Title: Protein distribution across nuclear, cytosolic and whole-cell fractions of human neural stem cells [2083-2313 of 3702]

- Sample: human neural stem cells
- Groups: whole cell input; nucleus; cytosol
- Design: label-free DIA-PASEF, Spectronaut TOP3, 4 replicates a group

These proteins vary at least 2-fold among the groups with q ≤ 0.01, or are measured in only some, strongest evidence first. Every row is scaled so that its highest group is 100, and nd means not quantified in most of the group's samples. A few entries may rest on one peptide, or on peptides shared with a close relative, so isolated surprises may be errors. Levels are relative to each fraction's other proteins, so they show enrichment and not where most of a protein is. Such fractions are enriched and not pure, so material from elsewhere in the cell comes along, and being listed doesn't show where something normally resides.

CACTIN (Splicing factor Cactin): whole cell input = 38, nucleus = 100, cytosol = 35; DDX60 (Probable ATP-dependent RNA helicase DDX60): whole cell input = 37, nucleus = 100, cytosol = 29; ADCYAP1R1 (Pituitary adenylate cyclase-activating polypeptide type I receptor): whole cell input = 26, nucleus = 100, cytosol = 21; PYCR3 (Pyrroline-5-carboxylate reductase 3): whole cell input = 79, nucleus = 36, cytosol = 100; SLC1A3 (Excitatory amino acid transporter 1): whole cell input = 55, nucleus = 100, cytosol = 30; HSF2 (Heat shock factor protein 2): whole cell input = 44, nucleus = 100, cytosol = 34; CTU2 (Cytoplasmic tRNA 2-thiolation protein 2): whole cell input = 96, nucleus = 32, cytosol = 100; SMCR8 (Guanine nucleotide exchange protein SMCR8): whole cell input = 77, nucleus = 34, cytosol = 100; AP1M1 (AP-1 complex subunit mu-1): whole cell input = 89, nucleus = 41, cytosol = 100; TTL (Tubulin--tyrosine ligase): whole cell input = 89, nucleus = 30, cytosol = 100; CASP3 (Caspase-3): whole cell input = 88, nucleus = 31, cytosol = 100; RANBP10 (Ran-binding protein 10): whole cell input = 85, nucleus = 35, cytosol = 100; RPS6KA1 (Ribosomal protein S6 kinase alpha-1): whole cell input = 77, nucleus = 37, cytosol = 100; MON1A (Vacuolar fusion protein MON1 homolog A): whole cell input = 63, nucleus = 28, cytosol = 100.
SEC24D (Protein transport protein Sec24D): whole cell input = 87, nucleus = 32, cytosol = 100; CWC25 (Pre-mRNA-splicing factor CWC25 homolog): whole cell input = 43, nucleus = 100, cytosol = 38; AEBP2 (Zinc finger protein AEBP2): whole cell input = 47, nucleus = 100, cytosol = 38; ATP1B3 (Sodium/potassium-transporting ATPase subunit beta-3): whole cell input = 47, nucleus = 100, cytosol = 32; VAV2 (Guanine nucleotide exchange factor VAV2): whole cell input = 95, nucleus = 34, cytosol = 100; PDPR (Pyruvate dehydrogenase phosphatase regulatory subunit, mitochondrial): whole cell input = 89, nucleus = 34, cytosol = 100; TUBA4A (Tubulin alpha-4A chain): whole cell input = 47, nucleus = 100, cytosol = 35; GALK2 (N-acetylgalactosamine kinase): whole cell input = 85, nucleus = 22, cytosol = 100; TRMT5 (tRNA (guanine(37)-N(1))-methyltransferase): whole cell input = 82, nucleus = 34, cytosol = 100; CDKN1A (Cyclin-dependent kinase inhibitor 1): whole cell input = 35, nucleus = 100, cytosol = 31; WDR33 (pre-mRNA 3' end processing protein WDR33): whole cell input = 39, nucleus = 100, cytosol = 29; DCP1B (mRNA-decapping enzyme 1B): whole cell input = 86, nucleus = 36, cytosol = 100; XPO4 (Exportin-4): whole cell input = 86, nucleus = 33, cytosol = 100; TMOD3 (Tropomodulin-3): whole cell input = 39, nucleus = 100, cytosol = 48.
ATL2 (Atlastin-2): whole cell input = 84, nucleus = 36, cytosol = 100; RUFY3 (Protein RUFY3): whole cell input = 87, nucleus = 34, cytosol = 100; CTPS2 (CTP synthase 2): whole cell input = 84, nucleus = 30, cytosol = 100; ARG2 (Arginase-2, mitochondrial): whole cell input = 100, nucleus = 31, cytosol = 94; KIF5B (Kinesin-1 heavy chain): whole cell input = 92, nucleus = 39, cytosol = 100; LAMA4 (Laminin subunit alpha-4): whole cell input = 84, nucleus = 32, cytosol = 100; SMG9 (Nonsense-mediated mRNA decay factor SMG9): whole cell input = 80, nucleus = 38, cytosol = 100; CDH2 (Cadherin-2): whole cell input = 50, nucleus = 100, cytosol = 35; CETN2 (Centrin-2): whole cell input = 48, nucleus = 100, cytosol = 42; EIF3K (Eukaryotic translation initiation factor 3 subunit K): whole cell input = 92, nucleus = 37, cytosol = 100; WHR1 (Winged helix repair factor 1): whole cell input = 42, nucleus = 100, cytosol = 34; GDI1 (Rab GDP dissociation inhibitor alpha): whole cell input = 87, nucleus = 32, cytosol = 100; CEP43 (Centrosomal protein 43): whole cell input = 90, nucleus = 40, cytosol = 100; WASHC2A (WASH complex subunit 2A): whole cell input = 82, nucleus = 33, cytosol = 100.
ZNF609 (Zinc finger protein 609): whole cell input = 38, nucleus = 100, cytosol = 34; EGFL7 (Epidermal growth factor-like protein 7): whole cell input = 28, nucleus = 100, cytosol = 27; ZNF518B (Zinc finger protein 518B): whole cell input = 19, nucleus = 100, cytosol = 21; ZNF670 (Zinc finger protein 670): whole cell input = 100, nucleus = 35, cytosol = 96; SETD5 (Histone-lysine N-methyltransferase SETD5): whole cell input = 48, nucleus = 100, cytosol = 26; ASNS (Asparagine synthetase [glutamine-hydrolyzing]): whole cell input = 81, nucleus = 36, cytosol = 100; FASTKD5 (FAST kinase domain-containing protein 5, mitochondrial): whole cell input = 81, nucleus = 32, cytosol = 100; H3-3A (Histone H3.3): whole cell input = 28, nucleus = 100, cytosol = 41; GLTP (Glycolipid transfer protein): whole cell input = 82, nucleus = 31, cytosol = 100; FERMT2 (Fermitin family homolog 2): whole cell input = 91, nucleus = 32, cytosol = 100; DDAH2 (Putative hydrolase DDAH2): whole cell input = 85, nucleus = 31, cytosol = 100; PODN (Podocan): whole cell input = 54, nucleus = 100, cytosol = 26; HIF1AN (Hypoxia-inducible factor 1-alpha inhibitor): whole cell input = 84, nucleus = 32, cytosol = 100; TEX30 (Testis-expressed protein 30): whole cell input = 38, nucleus = 100, cytosol = 33.
ZBTB34 (Zinc finger and BTB domain-containing protein 34): whole cell input = 27, nucleus = 100, cytosol = 34; GAN (Gigaxonin): whole cell input = 82, nucleus = 31, cytosol = 100; MYADM (Myeloid-associated differentiation marker): whole cell input = 36, nucleus = 100, cytosol = 36; INTS6 (Integrator complex subunit 6): whole cell input = 42, nucleus = 100, cytosol = 31; CELSR3 (Cadherin EGF LAG seven-pass G-type receptor 3): whole cell input = 48, nucleus = 100, cytosol = 33; BUB3 (Mitotic checkpoint protein BUB3): whole cell input = 45, nucleus = 100, cytosol = 43; USP11 (Ubiquitin carboxyl-terminal hydrolase 11): whole cell input = 84, nucleus = 38, cytosol = 100; RPL17 (Large ribosomal subunit protein uL22): whole cell input = 97, nucleus = 43, cytosol = 100; NME2 (Nucleoside diphosphate kinase B): whole cell input = 67, nucleus = 29, cytosol = 100; TRAPPC5 (Trafficking protein particle complex subunit 5): whole cell input = 79, nucleus = 35, cytosol = 100; RPL13A (Large ribosomal subunit protein uL13): whole cell input = 90, nucleus = 42, cytosol = 100; MAP1B (Microtubule-associated protein 1B): whole cell input = 39, nucleus = 100, cytosol = 33; PTGES3 (Prostaglandin E synthase 3): whole cell input = 87, nucleus = 35, cytosol = 100; VPS37A (Vacuolar protein sorting-associated protein 37A): whole cell input = 88, nucleus = 33, cytosol = 100.
LMTK2 (Serine/threonine-protein kinase LMTK2): whole cell input = 32, nucleus = 100, cytosol = 29; PRRC2C (Protein PRRC2C): whole cell input = 38, nucleus = 100, cytosol = 40; PPME1 (Protein phosphatase methylesterase 1): whole cell input = 99, nucleus = 31, cytosol = 100; RNF123 (E3 ubiquitin-protein ligase RNF123): whole cell input = 82, nucleus = 28, cytosol = 100; AASDHPPT (L-aminoadipate-semialdehyde dehydrogenase-phosphopantetheinyl transferase): whole cell input = 89, nucleus = 30, cytosol = 100; POFUT1 (GDP-fucose protein O-fucosyltransferase 1): whole cell input = 77, nucleus = 34, cytosol = 100; GRPEL1 (GrpE protein homolog 1, mitochondrial): whole cell input = 87, nucleus = 34, cytosol = 100; PITPNB (Phosphatidylinositol transfer protein beta isoform): whole cell input = 93, nucleus = 30, cytosol = 100; CALR (Calreticulin): whole cell input = 94, nucleus = 32, cytosol = 100; LHPP (Phospholysine phosphohistidine inorganic pyrophosphate phosphatase): whole cell input = 90, nucleus = 36, cytosol = 100; PITPNC1 (Cytoplasmic phosphatidylinositol transfer protein 1): whole cell input = 88, nucleus = 27, cytosol = 100; GMDS (GDP-mannose 4,6 dehydratase): whole cell input = 76, nucleus = 29, cytosol = 100; WDR77 (Methylosome protein WDR77): whole cell input = 80, nucleus = 26, cytosol = 100; IFT27 (Intraflagellar transport protein 27 homolog): whole cell input = 91, nucleus = 33, cytosol = 100.
PLD1 (Phospholipase D1): whole cell input = nd, nucleus = 21, cytosol = 100; DPYSL2 (Dihydropyrimidinase-related protein 2): whole cell input = 89, nucleus = 31, cytosol = 100; BRCA1 (Breast cancer type 1 susceptibility protein): whole cell input = 32, nucleus = 100, cytosol = 28; RPL24 (Large ribosomal subunit protein eL24): whole cell input = 85, nucleus = 39, cytosol = 100; NT5C2 (Cytosolic purine 5'-nucleotidase): whole cell input = 100, nucleus = 31, cytosol = 99; POLR1D (Protein POLR1D, isoform 2): whole cell input = 55, nucleus = 100, cytosol = 36; PRKDC (DNA-dependent protein kinase catalytic subunit): whole cell input = 46, nucleus = 100, cytosol = 33; RNF181 (E3 ubiquitin-protein ligase RNF181): whole cell input = 75, nucleus = 31, cytosol = 100; SPTBN2 (Spectrin beta chain, non-erythrocytic 2): whole cell input = 45, nucleus = 100, cytosol = 37; CHERP (Calcium homeostasis endoplasmic reticulum protein): whole cell input = 47, nucleus = 100, cytosol = 36; SPR (Sepiapterin reductase): whole cell input = 69, nucleus = 31, cytosol = 100; ZKSCAN8 (Zinc finger protein with KRAB and SCAN domains 8): whole cell input = 51, nucleus = 100, cytosol = 40; PARD3 (Partitioning defective 3 homolog): whole cell input = 51, nucleus = 100, cytosol = 40; DOT1L (Histone-lysine N-methyltransferase, H3 lysine-79 specific): whole cell input = 41, nucleus = 100, cytosol = 29.
CLIP1 (CAP-Gly domain-containing linker protein 1): whole cell input = 88, nucleus = 30, cytosol = 100; PRTFDC1 (Phosphoribosyltransferase domain-containing protein 1): whole cell input = 85, nucleus = 31, cytosol = 100; SDK2 (Protein sidekick-2): whole cell input = 44, nucleus = 100, cytosol = 30; CIAO2B (Cytosolic iron-sulfur assembly component 2B): whole cell input = 88, nucleus = 38, cytosol = 100; ZFP41 (Zinc finger protein 41 homolog): whole cell input = 39, nucleus = 100, cytosol = 25; CRABP2 (Cellular retinoic acid-binding protein 2): whole cell input = 80, nucleus = 28, cytosol = 100; THAP1 (THAP domain-containing protein 1): whole cell input = 42, nucleus = 100, cytosol = 25; CYB5R4 (Cytochrome b5 reductase 4): whole cell input = 75, nucleus = 30, cytosol = 100; CRLF3 (Cytokine receptor-like factor 3): whole cell input = 89, nucleus = 28, cytosol = 100; APIP (Methylthioribulose-1-phosphate dehydratase): whole cell input = 91, nucleus = 26, cytosol = 100; LIMK1 (LIM domain kinase 1): whole cell input = 93, nucleus = 37, cytosol = 100; CRIP2 (Cysteine-rich protein 2): whole cell input = 77, nucleus = 32, cytosol = 100; PPCS (Phosphopantothenate--cysteine ligase): whole cell input = 94, nucleus = 29, cytosol = 100; HGS (Hepatocyte growth factor-regulated tyrosine kinase substrate): whole cell input = 83, nucleus = 34, cytosol = 100.
EIF4G1 (Eukaryotic translation initiation factor 4 gamma 1): whole cell input = 90, nucleus = 37, cytosol = 100; OSBP (Oxysterol-binding protein 1): whole cell input = 83, nucleus = 37, cytosol = 100; NECTIN3 (Nectin-3): whole cell input = 45, nucleus = 100, cytosol = 24; TXNDC17 (Thioredoxin domain-containing protein 17): whole cell input = 71, nucleus = 26, cytosol = 100; BLOC1S3 (Biogenesis of lysosome-related organelles complex 1 subunit 3): whole cell input = 92, nucleus = 32, cytosol = 100; FKBP1A (Peptidyl-prolyl cis-trans isomerase FKBP1A): whole cell input = 58, nucleus = 24, cytosol = 100; GSPT1 (Eukaryotic peptide chain release factor GTP-binding subunit ERF3A): whole cell input = 92, nucleus = 35, cytosol = 100; CLDN10 (Claudin-10): whole cell input = 59, nucleus = 100, cytosol = 31; NAGK (N-acetyl-D-glucosamine kinase): whole cell input = 80, nucleus = 30, cytosol = 100; EEF1E1 (Eukaryotic translation elongation factor 1 epsilon-1): whole cell input = 88, nucleus = 44, cytosol = 100; SART1 (U4/U6.U5 tri-snRNP-associated protein 1): whole cell input = 46, nucleus = 100, cytosol = 40; UPF2 (Regulator of nonsense transcripts 2): whole cell input = 43, nucleus = 100, cytosol = 38; NFX1 (Transcriptional repressor NF-X1): whole cell input = 68, nucleus = 36, cytosol = 100; CASP8AP2 (CASP8-associated protein 2): whole cell input = 37, nucleus = 100, cytosol = 28.
BLOC1S5 (Biogenesis of lysosome-related organelles complex 1 subunit 5): whole cell input = 64, nucleus = 29, cytosol = 100; ELP2 (Elongator complex protein 2): whole cell input = 83, nucleus = 36, cytosol = 100; SLC8A2 (Sodium/calcium exchanger 2): whole cell input = 42, nucleus = 100, cytosol = 29; IFT25 (Intraflagellar transport protein 25 homolog): whole cell input = 84, nucleus = 30, cytosol = 100; CMIP (C-Maf-inducing protein): whole cell input = 100, nucleus = 32, cytosol = 91; RNF214 (RING finger protein 214): whole cell input = 89, nucleus = 36, cytosol = 100; FAM193A (Protein FAM193A): whole cell input = 40, nucleus = 100, cytosol = 28; ACBD3 (Golgi resident protein GCP60): whole cell input = 85, nucleus = 34, cytosol = 100; MRPS17 (Small ribosomal subunit protein uS17m): whole cell input = 100, nucleus = 41, cytosol = 91; TBCE (Tubulin-specific chaperone E): whole cell input = 88, nucleus = 34, cytosol = 100; LARP1 (La-related protein 1): whole cell input = 83, nucleus = 38, cytosol = 100; GUK1 (Guanylate kinase): whole cell input = 91, nucleus = 36, cytosol = 100; PIK3R4 (Phosphoinositide 3-kinase regulatory subunit 4): whole cell input = 76, nucleus = 39, cytosol = 100; COPE (Coatomer subunit epsilon): whole cell input = 80, nucleus = 37, cytosol = 100.
THOC6 (THO complex subunit 6): whole cell input = 32, nucleus = 100, cytosol = 39; C11orf54 (Ester hydrolase C11orf54): whole cell input = 81, nucleus = 28, cytosol = 100; NACC2 (Nucleus accumbens-associated protein 2): whole cell input = 37, nucleus = 100, cytosol = 34; PHLDB2 (Pleckstrin homology-like domain family B member 2): whole cell input = 45, nucleus = 100, cytosol = 34; ZCCHC9 (Zinc finger CCHC domain-containing protein 9): whole cell input = 33, nucleus = 100, cytosol = 38; ELAC1 (Zinc phosphodiesterase ELAC protein 1): whole cell input = 78, nucleus = 31, cytosol = 100; MAGOH (Protein mago nashi homolog): whole cell input = 36, nucleus = 100, cytosol = 32; FBL (rRNA 2'-O-methyltransferase fibrillarin): whole cell input = 28, nucleus = 100, cytosol = 28; PPARD (Peroxisome proliferator-activated receptor delta): whole cell input = 29, nucleus = 100, cytosol = 63; RPA1 (Replication protein A 70 kDa DNA-binding subunit): whole cell input = 40, nucleus = 100, cytosol = 40; SAP30BP (SAP30-binding protein): whole cell input = 45, nucleus = 100, cytosol = 41; DCXR (L-xylulose reductase): whole cell input = 87, nucleus = 29, cytosol = 100; ZBTB7B (Zinc finger and BTB domain-containing protein 7B): whole cell input = 27, nucleus = 100, cytosol = nd; PTPN23 (Tyrosine-protein phosphatase non-receptor type 23): whole cell input = 83, nucleus = 37, cytosol = 100.
ANXA5 (Annexin A5): whole cell input = 99, nucleus = 33, cytosol = 100; DSN1 (Kinetochore-associated protein DSN1 homolog): whole cell input = 41, nucleus = 100, cytosol = 36; ECHDC1 (Ethylmalonyl-CoA decarboxylase): whole cell input = 91, nucleus = 36, cytosol = 100; SCAF8 (SR-related and CTD-associated factor 8): whole cell input = 41, nucleus = 100, cytosol = 34; PHC1 (Polyhomeotic-like protein 1): whole cell input = 47, nucleus = 100, cytosol = 36; PTMA (Prothymosin alpha): whole cell input = 98, nucleus = 30, cytosol = 100; GPN2 (GPN-loop GTPase 2): whole cell input = 84, nucleus = 31, cytosol = 100; UBE2V1 (Ubiquitin-conjugating enzyme E2 variant 1): whole cell input = 90, nucleus = 32, cytosol = 100; CCT7 (T-complex protein 1 subunit eta): whole cell input = 89, nucleus = 38, cytosol = 100; DDAH1 (N(G),N(G)-dimethylarginine dimethylaminohydrolase 1): whole cell input = 82, nucleus = 28, cytosol = 100; ATP6V1E1 (V-type proton ATPase subunit E 1): whole cell input = 87, nucleus = 34, cytosol = 100; ARHGAP10 (Rho GTPase-activating protein 10): whole cell input = 35, nucleus = 100, cytosol = 47; CORO1B (Coronin-1B): whole cell input = 39, nucleus = 100, cytosol = 40; CYP4F2 (Cytochrome P450 4F2): whole cell input = 40, nucleus = 100, cytosol = 35.
TUBB4A (Tubulin beta-4A chain): whole cell input = 75, nucleus = 35, cytosol = 100; TAB2 (TGF-beta-activated kinase 1 and MAP3K7-binding protein 2): whole cell input = 78, nucleus = 38, cytosol = 100; ANP32A (Acidic leucine-rich nuclear phosphoprotein 32 family member A): whole cell input = 85, nucleus = 30, cytosol = 100; EIF3L (Eukaryotic translation initiation factor 3 subunit L): whole cell input = 92, nucleus = 37, cytosol = 100; TUBA1C (Tubulin alpha-1C chain): whole cell input = 92, nucleus = 38, cytosol = 100; SERPINB6 (Serpin B6): whole cell input = 66, nucleus = 29, cytosol = 100; ATL1 (Atlastin-1): whole cell input = 89, nucleus = 37, cytosol = 100; RABL6 (Rab-like protein 6): whole cell input = 85, nucleus = 32, cytosol = 100; COMMD9 (COMM domain-containing protein 9): whole cell input = 83, nucleus = 37, cytosol = 100; NMD3 (60S ribosomal export protein NMD3): whole cell input = 80, nucleus = 36, cytosol = 100; ZNF326 (DBIRD complex subunit ZNF326): whole cell input = 31, nucleus = 100, cytosol = 37; SERAC1 (Protein SERAC1): whole cell input = 29, nucleus = 34, cytosol = 100; ABR (Active breakpoint cluster region-related protein): whole cell input = 90, nucleus = 37, cytosol = 100; ZSCAN2 (Zinc finger and SCAN domain-containing protein 2): whole cell input = 53, nucleus = 100, cytosol = 37.
CALU (Calumenin): whole cell input = 96, nucleus = 31, cytosol = 100; TRAPPC3 (Trafficking protein particle complex subunit 3): whole cell input = 84, nucleus = 36, cytosol = 100; CRACD (Capping protein-inhibiting regulator of actin dynamics): whole cell input = 47, nucleus = 100, cytosol = 32; IQGAP1 (Ras GTPase-activating-like protein IQGAP1): whole cell input = 79, nucleus = 29, cytosol = 100; TUBB2A (Tubulin beta-2A chain): whole cell input = 75, nucleus = 26, cytosol = 100; COMMD8 (COMM domain-containing protein 8): whole cell input = 82, nucleus = 34, cytosol = 100; USP32 (Ubiquitin carboxyl-terminal hydrolase 32): whole cell input = 77, nucleus = 32, cytosol = 100; EIF3J (Eukaryotic translation initiation factor 3 subunit J): whole cell input = 90, nucleus = 40, cytosol = 100; EIF3B (Eukaryotic translation initiation factor 3 subunit B): whole cell input = 84, nucleus = 39, cytosol = 100; NAXD (ATP-dependent (S)-NAD(P)H-hydrate dehydratase): whole cell input = 85, nucleus = 34, cytosol = 100; JMJD7 (Bifunctional peptidase and (3S)-lysyl hydroxylase JMJD7): whole cell input = 76, nucleus = 33, cytosol = 100; NADK2 (NAD kinase 2, mitochondrial): whole cell input = 90, nucleus = 33, cytosol = 100; SRFBP1 (Serum response factor-binding protein 1): whole cell input = 39, nucleus = 100, cytosol = 36; MIPOL1 (Mirror-image polydactyly gene 1 protein): whole cell input = 81, nucleus = 31, cytosol = 100.
NMNAT1 (Nicotinamide/nicotinic acid mononucleotide adenylyltransferase 1): whole cell input = 42, nucleus = 100, cytosol = 40; CLIC4 (Chloride intracellular channel protein 4): whole cell input = 96, nucleus = 33, cytosol = 100; GYG1 (Glycogenin-1): whole cell input = 67, nucleus = 30, cytosol = 100; KXD1 (KxDL motif-containing protein 1): whole cell input = 85, nucleus = 37, cytosol = 100; DUS1L (tRNA-dihydrouridine(16/17) synthase [NAD(P)(+)]-like): whole cell input = 71, nucleus = 37, cytosol = 100; GINS4 (DNA replication complex GINS protein SLD5): whole cell input = 80, nucleus = 34, cytosol = 100; VTA1 (Vacuolar protein sorting-associated protein VTA1 homolog): whole cell input = 87, nucleus = 43, cytosol = 100; GCAT (2-amino-3-ketobutyrate coenzyme A ligase, mitochondrial): whole cell input = 84, nucleus = 36, cytosol = 100; NAXE (NAD(P)H-hydrate epimerase): whole cell input = 90, nucleus = 31, cytosol = 100; TXNDC12 (Thioredoxin domain-containing protein 12): whole cell input = 100, nucleus = 29, cytosol = 88; AATF (Protein AATF): whole cell input = 33, nucleus = 100, cytosol = 30; NOC4L (Nucleolar complex protein 4 homolog): whole cell input = 32, nucleus = 100, cytosol = 33; CSTF2T (Cleavage stimulation factor subunit 2 tau variant): whole cell input = 42, nucleus = 100, cytosol = 31; CDYL2 (Chromodomain Y-like protein 2): whole cell input = 31, nucleus = 100, cytosol = nd.
H6PD (GDH/6PGL endoplasmic bifunctional protein): whole cell input = 83, nucleus = 36, cytosol = 100; TADA1 (Transcriptional adapter 1): whole cell input = 47, nucleus = 100, cytosol = 41; GALNS (N-acetylgalactosamine-6-sulfatase): whole cell input = 81, nucleus = 29, cytosol = 100; TUSC2 (Tumor suppressor candidate 2): whole cell input = 91, nucleus = 32, cytosol = 100; RPS11 (Small ribosomal subunit protein uS17): whole cell input = 98, nucleus = 42, cytosol = 100; EIF3E (Eukaryotic translation initiation factor 3 subunit E): whole cell input = 95, nucleus = 39, cytosol = 100; TIGD1 (Tigger transposable element-derived protein 1): whole cell input = 34, nucleus = 100, cytosol = 29; TBC1D22A (TBC1 domain family member 22A): whole cell input = 75, nucleus = 36, cytosol = 100; ETAA1 (Ewing's tumor-associated antigen 1): whole cell input = 36, nucleus = 100, cytosol = 32; TAGLN2 (Transgelin-2): whole cell input = 96, nucleus = 38, cytosol = 100; S1PR1 (Sphingosine 1-phosphate receptor 1): whole cell input = 60, nucleus = 100, cytosol = 26; PRMT9 (Protein arginine N-methyltransferase 9): whole cell input = 79, nucleus = 39, cytosol = 100; ZSWIM6 (Zinc finger SWIM domain-containing protein 6): whole cell input = 38, nucleus = 100, cytosol = 33; SIRT5 (NAD-dependent protein deacylase sirtuin-5, mitochondrial): whole cell input = 87, nucleus = 33, cytosol = 100.
LSR (Lipolysis-stimulated lipoprotein receptor): whole cell input = 58, nucleus = 100, cytosol = 35; STK11IP (Serine/threonine-protein kinase 11-interacting protein): whole cell input = 84, nucleus = 34, cytosol = 100; ZNF865 (Zinc finger protein 865): whole cell input = 42, nucleus = 100, cytosol = 31; PSMG4 (Proteasome assembly chaperone 4): whole cell input = 71, nucleus = 35, cytosol = 100; H1-6 (Histone H1t): whole cell input = 79, nucleus = 100, cytosol = 36; CZIB (CXXC motif containing zinc binding protein): whole cell input = 79, nucleus = 29, cytosol = 100; KLHL25 (Kelch-like protein 25): whole cell input = 72, nucleus = 27, cytosol = 100.